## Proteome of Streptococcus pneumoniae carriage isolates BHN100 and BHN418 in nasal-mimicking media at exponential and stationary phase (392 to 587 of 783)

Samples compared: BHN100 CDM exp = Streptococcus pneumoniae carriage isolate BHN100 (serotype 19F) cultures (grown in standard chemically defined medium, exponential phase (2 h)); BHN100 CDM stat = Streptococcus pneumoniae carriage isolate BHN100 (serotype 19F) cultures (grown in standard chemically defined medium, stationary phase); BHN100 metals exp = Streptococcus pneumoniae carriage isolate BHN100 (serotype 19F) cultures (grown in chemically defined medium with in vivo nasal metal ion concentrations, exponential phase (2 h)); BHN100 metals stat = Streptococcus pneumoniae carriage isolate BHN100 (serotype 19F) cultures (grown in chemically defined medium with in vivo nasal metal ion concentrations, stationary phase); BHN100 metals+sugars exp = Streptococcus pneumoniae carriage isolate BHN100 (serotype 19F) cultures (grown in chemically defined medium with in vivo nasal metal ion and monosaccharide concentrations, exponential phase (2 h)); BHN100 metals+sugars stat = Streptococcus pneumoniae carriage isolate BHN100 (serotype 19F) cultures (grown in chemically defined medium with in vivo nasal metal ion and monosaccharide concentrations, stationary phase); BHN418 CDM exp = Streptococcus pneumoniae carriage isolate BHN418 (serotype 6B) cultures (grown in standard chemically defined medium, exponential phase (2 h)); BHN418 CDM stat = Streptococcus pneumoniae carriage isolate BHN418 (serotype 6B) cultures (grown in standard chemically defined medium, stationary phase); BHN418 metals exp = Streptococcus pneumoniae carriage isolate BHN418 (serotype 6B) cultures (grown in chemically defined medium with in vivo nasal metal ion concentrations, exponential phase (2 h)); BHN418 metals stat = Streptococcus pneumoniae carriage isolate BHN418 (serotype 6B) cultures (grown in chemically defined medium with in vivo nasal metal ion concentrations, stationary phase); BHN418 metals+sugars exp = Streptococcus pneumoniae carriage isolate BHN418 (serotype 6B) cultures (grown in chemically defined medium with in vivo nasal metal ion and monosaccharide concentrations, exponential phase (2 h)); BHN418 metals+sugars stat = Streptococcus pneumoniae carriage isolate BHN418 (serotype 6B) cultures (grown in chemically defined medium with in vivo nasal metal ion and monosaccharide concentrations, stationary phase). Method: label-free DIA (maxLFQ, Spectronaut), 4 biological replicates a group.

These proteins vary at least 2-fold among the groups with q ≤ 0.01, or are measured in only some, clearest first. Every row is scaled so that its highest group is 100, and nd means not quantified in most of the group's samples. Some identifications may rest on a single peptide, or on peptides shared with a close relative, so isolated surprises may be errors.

Gene or accession	Protein name	BHN100 CDM exp	BHN100 CDM stat	BHN100 metals exp	BHN100 metals stat	BHN100 metals+sugars exp	BHN100 metals+sugars stat	BHN418 CDM exp	BHN418 CDM stat	BHN418 metals exp	BHN418 metals stat	BHN418 metals+sugars exp	BHN418 metals+sugars stat
BHN100_00982	Cysteine--tRNA ligase	31	58	23	67	43	56	68	100	52	96	72	85
BHN100_01047	30S Ribosomal protein S1	88	45	97	38	54	31	100	51	87	38	61	42
BHN100_00059	putative HTH-type transcriptional regulator	14	22	72	100	30	19	47	45	45	51	42	34
BHN100_00951	HTH-type transcriptional regulator KdgR	48	50	36	31	57	47	88	100	51	50	59	82
BHN100_01289	Membrane protein insertase YidC 2	36	53	16	45	78	53	49	56	65	100	77	50
BHN100_02005	Acyl carrier protein	97	59	60	54	21	36	100	72	60	58	42	39
BHN100_01606	hypothetical protein	53	100	35	94	18	36	24	17	31	23	20	15
BHN100_00375	Thiol peroxidase	71	71	78	46	34	70	85	92	53	29	34	100
BHN100_01495	50S ribosomal protein L29	68	39	63	30	50	24	100	46	92	33	47	33
BHN100_02029	Ketol-acid reductoisomerase (NADP(+))	100	61	95	63	50	50	94	33	70	41	54	43
BHN100_00143	V-type sodium ATPase subunit C	8	16	15	17	21	100	17	14	18	26	9	21
BHN100_01786	Formate--tetrahydrofolate ligase 1	94	60	100	51	53	49	99	41	90	61	83	60
BHN100_00598	Cytidine deaminase	100	99	72	86	94	86	24	23	31	36	28	21
BHN100_00221	hypothetical protein	72	84	100	65	33	55	35	29	33	21	26	26
BHN100_00634	N-acetylglucosamine repressor	37	80	60	95	77	100	34	15	32	15	18	16
BHN100_00270	50S ribosomal protein L11	52	36	97	40	50	34	100	51	92	47	47	41
BHN100_00275	hypothetical protein	20	46	78	62	100	87	19	11	54	23	48	35
BHN100_01044	hypothetical protein	62	50	87	40	34	31	100	60	60	41	37	39
BHN100_00653	CTP synthase	79	41	78	59	65	52	100	44	81	81	86	65
BHN100_01922	N5-carboxyaminoimidazole ribonucleotide mutase	51	48	36	47	44	40	44	24	59	100	81	69
BHN100_01382	SkfA peptide export ATP-binding protein SkfE	47	33	55	53	26	34	100	47	61	44	22	36
BHN100_00352	Calcium-transporting ATPase CtpE	32	37	20	47	47	25	99	59	71	69	100	60
BHN100_00991	Phenylalanine--tRNA ligase beta subunit	98	67	100	70	86	68	59	45	58	47	54	46
BHN100_01194	tRNA modification GTPase MnmE	100	84	66	76	71	61	51	68	38	46	38	53
BHN100_01009	2-methoxy-6-polyprenyl-1,4-benzoquinol methylase, mitochondrial	86	100	40	65	40	65	83	81	48	25	46	40
BHN100_01740	Putative efflux system component YknX	100	91	95	94	59	63	57	46	70	59	62	43
BHN100_00417	hypothetical protein	89	80	100	54	41	43	84	74	63	47	40	41
BHN100_00613	Heat-inducible transcription repressor HrcA	24	52	31	46	44	62	18	73	29	55	39	100
BHN100_00580	Glutamine transport ATP-binding protein GlnQ	36	33	31	27	27	24	67	100	56	72	64	70
BHN100_00124	PTS system mannose-specific EIIAB component	39	43	37	42	42	92	35	38	45	48	43	100
BHN100_00126	PTS system mannose-specific EIID component	48	34	64	50	59	100	39	37	58	50	58	96
BHN100_00943	HTH-type transcriptional regulator GmuR	45	32	76	53	88	59	88	31	100	47	83	66
BHN418_02012	hypothetical protein	8	76	37	36	22	29	14	100	34	31	16	44
BHN100_01288	Pyruvate formate-lyase-activating enzyme	38	19	29	42	100	71	38	21	41	53	60	51
BHN100_01134	30S ribosomal protein S2	69	41	100	38	54	34	86	50	91	42	56	41
BHN100_01920	Bifunctional purine biosynthesis protein PurH	92	95	57	80	98	87	35	34	56	96	100	74
BHN100_00611	Putative DNA repair helicase RadD	57	59	22	59	57	71	55	91	67	94	100	70
BHN100_02086	50S ribosomal protein L9	85	60	100	53	53	39	84	70	84	62	57	30
BHN100_00449	Phosphate import ATP-binding protein PstB 3	94	94	76	41	52	42	100	77	84	50	62	47
BHN100_01737	hypothetical protein	68	72	56	52	100	68	20	30	19	31	20	35
BHN100_00409	50S ribosomal protein L10	65	41	100	33	46	32	87	46	85	35	47	40
BHN100_01852	Tyrosine recombinase XerS	84	52	39	49	100	63	56	31	58	23	57	48
BHN100_01728	Type-1 restriction enzyme R protein	73	53	57	72	100	75	47	31	48	54	64	44
BHN100_01530	Choline trimethylamine-lyase	25	34	39	18	46	100	53	28	42	45	47	64
BHN100_01319	Autolysin	60	84	55	65	39	64	75	100	67	68	53	94
BHN100_00718	Regulatory protein MgsR	52	45	100	42	39	48	62	53	57	31	23	36
BHN100_02056	Biotin transporter BioY2	27	25	50	35	44	8	100	56	82	36	35	46
BHN100_00688	hypothetical protein	56	62	100	46	40	48	64	44	57	23	26	35
BHN100_01062	hypothetical protein	15	22	13	28	43	100	13	22	20	36	24	31
BHN100_02072	2,3,4,5-tetrahydropyridine-2,6-dicarboxylate N-acetyltransferase	45	72	28	53	36	57	35	100	28	50	27	51
BHN100_00827	HTH-type transcriptional regulator LacR	38	58	47	32	98	100	8	65	74	40	48	77
BHN100_01077	hypothetical protein	78	28	11	36	62	18	52	41	46	70	100	13
BHN100_00563	Thiol-disulfide oxidoreductase ResA	70	81	100	62	40	70	73	59	59	36	43	60
BHN100_01131	Cell shape-determining protein MreC	83	77	87	66	61	42	86	100	77	84	76	40
BHN100_00709	Urocanate reductase	29	41	24	31	25	100	29	24	26	40	32	96
BHN100_00975	Sensory transduction protein regX3	36	45	56	100	55	88	24	42	35	50	36	41
BHN100_01832	GTP-binding protein TypA/BipA	78	48	90	44	62	39	100	57	96	49	74	51
BHN100_01325	Hemolysin A	68	35	64	39	82	47	99	39	100	39	89	56
BHN100_01282	Ribulose-phosphate 3-epimerase	43	40	30	32	100	79	32	32	66	23	48	53
BHN100_00462	hypothetical protein	48	38	100	31	22	33	39	45	38	15	18	30
BHN100_01124	putative zinc protease	28	65	14	57	46	73	58	100	44	90	76	69
BHN100_00940	PTS system cellobiose-specific EIIB component	15	100	19	31	39	30	41	86	68	58	25	54
BHN100_00138	23S rRNA (uracil-C(5))-methyltransferase RlmCD	25	52	66	59	100	69	17	34	58	69	88	49
BHN100_01196	Aspartate-semialdehyde dehydrogenase	77	48	100	53	47	41	92	35	96	41	74	53
BHN100_00271	50S ribosomal protein L1	74	41	90	36	50	32	100	53	78	38	55	45
BHN100_00842	UDP-glucose:undecaprenyl-phosphate glucose-1-phosphate transferase	15	38	28	41	68	45	19	39	47	76	100	74
BHN100_00216	hypothetical protein	56	49	11	50	15	35	48	100	61	70	41	46
BHN100_01497	50S ribosomal protein L14	74	44	99	47	50	42	88	61	100	50	63	49
BHN100_02003	hypothetical protein	96	100	98	75	39	41	85	91	68	56	40	43
BHN100_01413	Streptothricin hydrolase	99	66	100	58	48	30	62	19	19	29	14	27
BHN100_01801	Lactose phosphotransferase system repressor	44	62	57	49	34	100	59	69	54	57	48	87
BHN100_00727	Sugar phosphatase YbiV	36	90	22	63	70	100	43	69	37	53	55	64
BHN100_01445	L-cystine-binding protein TcyA	44	35	65	50	35	32	78	56	95	100	39	43
BHN100_00755	tRNA 5-hydroxyuridine methyltransferase	34	31	19	53	97	58	34	21	62	52	100	70
BHN100_01186	hypothetical protein	80	74	64	54	41	44	100	71	56	50	41	43
BHN100_01379	hypothetical protein	76	100	37	63	85	49	19	36	23	35	34	31
BHN100_00267	Glutamyl aminopeptidase	71	58	100	63	55	76	52	35	43	50	39	54
BHN100_01477	Folylpolyglutamate synthase	55	100	53	85	73	52	41	22	23	32	18	27
BHN100_01684	Lipopolysaccharide export system ATP-binding protein LptB	74	48	86	47	41	38	100	51	79	38	49	44
BHN100_01504	30S ribosomal protein S5	83	45	87	40	59	28	100	49	79	43	61	46
BHN100_01381	HTH-type transcriptional repressor YtrA	15	53	28	100	65	53	61	82	78	88	83	65
BHN100_00370	putative metallo-hydrolase	58	100	12	94	63	64	33	69	65	91	55	82
BHN100_00006	Putative lipid kinase	46	100	49	60	48	84	27	71	35	45	54	58
BHN100_00411	putative ABC transporter ATP-binding protein	57	41	24	34	29	28	100	80	80	51	78	66
BHN100_01778	hypothetical protein	62	44	100	59	76	61	40	22	52	37	57	30
BHN100_01708	putative ABC transporter ATP-binding protein	100	95	92	80	38	48	83	79	67	46	40	62
BHN100_00431	3-dehydroquinate dehydratase	69	56	100	45	52	39	93	53	77	37	36	33
BHN100_01105	Chromosomal replication initiator protein DnaA	62	88	44	57	38	67	55	100	59	65	49	72
BHN100_00083	Oligopeptide-binding protein AmiA	76	44	100	54	51	64	85	42	90	54	68	59
BHN100_00082	Glutathione transport system permease protein GsiC	70	56	100	49	47	46	88	50	95	49	60	49
BHN100_01898	hypothetical protein	24	21	38	19	38	42	82	85	64	97	74	100
BHN100_00609	hypothetical protein	11	51	67	66	40	74	11	81	99	100	38	75
BHN100_00250	Aminopyrimidine aminohydrolase	52	89	15	56	40	53	78	100	43	36	38	67
BHN100_00340	Pyridoxine kinase	100	76	67	58	47	36	68	62	46	43	42	40
BHN100_01240	hypothetical protein	25	59	63	50	80	74	61	64	67	100	72	66
BHN100_00907	Queuine tRNA-ribosyltransferase	59	35	94	46	75	50	100	43	77	60	64	42
BHN100_02010	Biotin carboxyl carrier protein of acetyl-CoA carboxylase	77	94	73	68	31	32	46	100	56	88	26	43
BHN100_01886	Undecaprenyl-phosphate 4-deoxy-4-formamido-L-arabinose transferase	26	39	16	54	100	38	42	43	56	73	86	42
BHN100_00819	hypothetical protein	53	78	100	93	70	86	18	45	45	53	26	57
BHN100_00670	Endolytic murein transglycosylase	83	78	100	70	51	52	68	67	70	43	46	46
BHN100_01498	50S ribosomal protein L24	28	39	96	38	56	25	72	55	100	41	64	43
BHN100_01935	Catechol-2,3-dioxygenase	50	28	100	54	52	38	52	29	55	69	29	39
BHN100_00181	Single-stranded DNA-binding protein	100	59	97	63	69	58	82	46	65	53	59	43
BHN100_01545	Alkanal monooxygenase alpha chain	67	75	39	100	58	70	63	60	42	49	60	62
BHN100_00112	hypothetical protein	85	39	80	55	95	47	83	53	100	80	93	65
BHN100_00716	hypothetical protein	45	36	100	36	53	34	75	53	35	24	15	35
BHN100_01201	Ferrochelatase	34	81	17	63	45	100	13	13	14	43	34	74
BHN100_01883	hypothetical protein	58	46	93	17	62	62	76	31	82	100	44	46
BHN100_00458	Acid sugar phosphatase	74	78	77	64	43	52	100	92	70	53	47	55
BHN100_01650	50S ribosomal protein L21	60	40	94	45	55	39	97	51	100	46	58	48
BHN100_00398	Leukotoxin export ATP-binding protein LtxB	37	61	37	52	40	100	35	67	33	90	39	100
BHN100_00478	putative protease YdcP	27	38	21	64	100	40	20	18	24	58	24	16
BHN100_01683	hypothetical protein	100	66	61	73	29	15	99	48	65	33	38	21
BHN100_00061	hypothetical protein	53	81	16	75	68	100	21	21	33	17	83	40
BHN100_00557	hypothetical protein	70	100	74	85	73	98	28	31	22	36	31	39
BHN100_01557	hypothetical protein	58	24	19	25	47	14	53	55	49	74	100	32
BHN100_02058	Alkaline phosphatase synthesis transcriptional regulatory protein PhoP	17	37	100	41	34	55	50	48	88	45	40	55
BHN100_00115	Response regulator ArlR	64	57	77	52	26	52	100	77	60	91	44	54
BHN100_01925	Adenylosuccinate lyase	84	70	62	65	59	55	51	39	71	100	85	69
BHN100_00610	putative type I restriction enzymeP M protein	50	43	56	58	42	43	64	90	70	100	77	67
BHN100_00654	hypothetical protein	57	26	14	27	100	39	18	58	69	40	81	58
BHN100_01393	Hydroxymethylglutaryl-CoA synthase	67	50	100	50	50	46	78	41	65	50	47	47
BHN100_00153	ATP-dependent Clp protease ATP-binding subunit ClpX	89	80	100	58	93	44	95	88	77	61	79	47
BHN100_00149	hypothetical protein	59	36	38	38	55	32	57	57	49	100	45	33
BHN100_02039	dTDP-4-dehydrorhamnose reductase	100	85	82	52	55	56	53	59	51	47	50	48
BHN100_01596	Adenylosuccinate synthetase	75	57	81	73	100	82	78	40	74	72	89	66
BHN100_01126	Cytoskeleton protein RodZ	73	80	85	56	35	45	66	100	48	65	39	47
BHN100_01512	30S ribosomal protein S11	60	44	67	47	46	30	83	52	100	56	48	40
BHN100_01165	hypothetical protein	29	95	55	72	53	80	25	23	28	30	20	100
BHN100_01734	hypothetical protein	77	73	60	77	100	72	39	79	46	39	49	31
BHN100_01509	Translation initiation factor IF-1	100	35	64	42	45	23	76	31	56	32	36	28
BHN100_01872	Histidine protein kinase SaeS	36	78	40	100	73	65	17	74	34	81	63	66
BHN100_00204	hypothetical protein	47	20	50	46	34	14	51	36	100	63	56	27
BHN100_00590	Purine nucleoside phosphorylase DeoD-type	23	40	14	41	34	56	14	54	21	97	41	100
BHN100_01552	Polyisoprenyl-teichoic acid--peptidoglycan teichoic acid transferase TagU	81	60	78	41	43	32	100	60	70	54	50	47
BHN100_01280	Ribosomal RNA small subunit methyltransferase A	45	51	60	60	100	77	24	44	43	46	69	47
BHN100_00773	50S ribosomal protein L20	70	46	72	46	57	30	100	49	76	48	64	42
BHN100_01038	DNA topoisomerase 4 subunit A	80	47	90	60	100	55	94	45	92	66	93	59
BHN418_01829	UDP-N-acetylglucosamine--peptide N-acetylglucosaminyltransferase GtfA subunit	21	29	19	22	61	29	49	78	67	77	100	74
BHN100_01453	putative response regulatory protein	18	34	29	44	34	100	38	49	29	62	42	63
BHN100_00165	4-hydroxy-tetrahydrodipicolinate reductase	68	85	100	82	38	58	76	67	58	50	41	52
BHN100_01992	Ribonuclease HIII	52	31	25	56	73	49	43	55	69	90	100	91
BHN100_01723	putative tRNA sulfurtransferase	88	73	57	88	100	61	34	54	40	38	50	46
BHN100_00858	N-(5'-phosphoribosyl)anthranilate isomerase	28	16	100	20	15	20	52	36	26	17	19	21
BHN100_01765	hypothetical protein	78	100	26	65	77	43	47	48	29	37	45	32
BHN100_01631	hypothetical protein	34	49	18	100	52	40	17	27	14	17	24	37
BHN100_00537	Beta-carbonic anhydrase 1	23	94	58	100	31	17	12	51	25	46	16	22
BHN100_00934	Transketolase	70	70	93	69	39	53	91	100	75	72	51	61
BHN100_00048	PTS system fructose-specific EIIB component	28	37	36	23	62	34	23	26	17	31	32	100
BHN100_01287	Diaminopimelate decarboxylase	100	95	92	70	49	61	67	66	58	62	50	58
BHN100_01364	ATP-dependent DNA helicase RecG	58	100	34	77	59	73	18	48	33	45	42	69
BHN100_00723	Putative TrmH family tRNA/rRNA methyltransferase	78	52	80	53	67	46	100	53	86	65	68	54
BHN100_01817	DNA ligase	76	50	99	60	100	74	70	39	80	56	79	56
BHN100_01720	DNA translocase FtsK	92	71	100	82	69	48	87	61	71	60	74	55
BHN100_02035	L-cystine transport system permease protein YecS	55	65	63	68	36	45	78	75	69	100	65	63
BHN100_01754	putative ABC transporter ATP-binding protein	68	100	92	85	45	59	85	100	64	75	58	45
BHN100_00706	Glycine--tRNA ligase beta subunit	69	58	87	46	51	55	100	61	73	52	65	63
BHN100_01714	hypothetical protein	73	100	23	71	29	32	68	73	32	60	75	39
BHN100_01108	Ribosomal RNA large subunit methyltransferase H	38	14	69	30	38	33	40	37	70	57	100	25
BHN100_01298	UDP-N-acetylglucosamine 1-carboxyvinyltransferase 1	84	83	79	72	37	55	100	92	62	71	61	64
BHN100_01474	hypothetical protein	65	99	100	82	49	45	53	84	70	49	27	59
BHN100_01873	30S ribosomal protein S4	71	54	95	54	68	45	100	71	84	58	84	64
BHN100_01506	50S ribosomal protein L15	81	46	100	40	58	38	92	58	89	48	62	48
BHN100_00871	Arylsulfatase	20	70	21	45	28	43	29	100	41	59	30	64
BHN100_01490	50S ribosomal protein L2	66	51	78	52	62	42	100	72	80	62	72	58
BHN100_00312	hypothetical protein	60	88	60	52	52	75	24	100	46	52	33	78
BHN100_01948	tRNA-specific 2-thiouridylase MnmA	85	68	100	99	84	62	51	50	49	81	45	35
BHN100_00729	hypothetical protein	83	100	76	89	94	94	58	51	80	61	68	37
BHN100_01995	Endonuclease MutS2	56	52	100	46	70	39	61	58	60	54	53	40
BHN100_00085	Sucrose phosphorylase	18	100	21	79	49	92	15	43	53	44	40	70
BHN100_00451	Phosphate transport system permease protein PstC	49	57	43	23	31	24	64	100	50	42	27	23
BHN100_00461	hypothetical protein	98	89	58	100	82	89	30	34	33	61	55	67
BHN100_01776	hypothetical protein	27	73	17	48	29	100	26	42	19	27	36	82
BHN100_01505	50S ribosomal protein L30	72	45	85	43	37	30	100	47	60	51	57	45
BHN100_01486	30S ribosomal protein S10	57	40	84	40	53	48	100	63	85	57	57	53
BHN100_00251	Hydroxyethylthiazole kinase	53	71	59	56	60	100	35	76	42	29	49	70
BHN100_01202	Peptidase T	87	100	91	78	50	86	74	89	54	49	46	65
BHN100_00587	Purine nucleoside phosphorylase 1	69	62	28	59	42	83	90	80	67	61	60	100
BHN100_00359	Threonine--tRNA ligase	58	40	68	49	70	53	63	69	78	84	100	80
BHN100_02054	hypothetical protein	39	100	21	58	38	57	51	81	30	39	34	74
BHN100_00781	hypothetical protein	77	34	18	64	50	26	73	35	16	64	100	29
BHN100_01864	Putative HAD-hydrolase YfnB	64	64	100	45	63	55	66	50	49	28	41	42
BHN100_00756	Oligoendopeptidase F, plasmid	77	41	100	54	83	52	68	60	96	60	80	62
BHN100_00162	Phosphoglucosamine mutase	87	100	78	83	75	82	52	65	68	49	56	57
BHN100_01149	Agmatine deiminase	48	36	70	41	96	62	51	33	83	31	100	63
BHN100_01162	hypothetical protein	49	41	20	46	80	92	29	36	48	42	100	55
BHN100_00080	Oligopeptide transport ATP-binding protein OppD	83	56	71	48	51	53	100	51	89	53	59	54
BHN100_00102	GTP pyrophosphokinase YjbM	100	82	45	79	68	98	21	79	35	70	79	78
BHN100_00786	hypothetical protein	19	46	30	41	36	60	27	77	64	86	65	100
BHN100_00381	Isoleucine--tRNA ligase	52	50	45	59	100	82	40	37	46	42	56	49
BHN418_01744	putative HTH-type transcriptional regulator YbbH	88	100	74	100	56	86	48	50	33	45	40	51
BHN100_00408	50S ribosomal protein L7/L12	100	50	82	42	50	36	84	49	64	43	54	40
BHN100_00601	putative riboflavin import permease protein RfuC	84	61	72	60	44	51	96	65	100	82	69	66
BHN100_01996	Amino-acid carrier protein AlsT	79	50	41	47	21	29	100	31	69	36	58	36
BHN100_00854	Anthranilate synthase component 1	44	51	53	55	40	100	43	52	33	46	58	87
BHN100_00581	Bifunctional protein FolD protein	71	36	74	36	35	44	100	97	95	46	55	74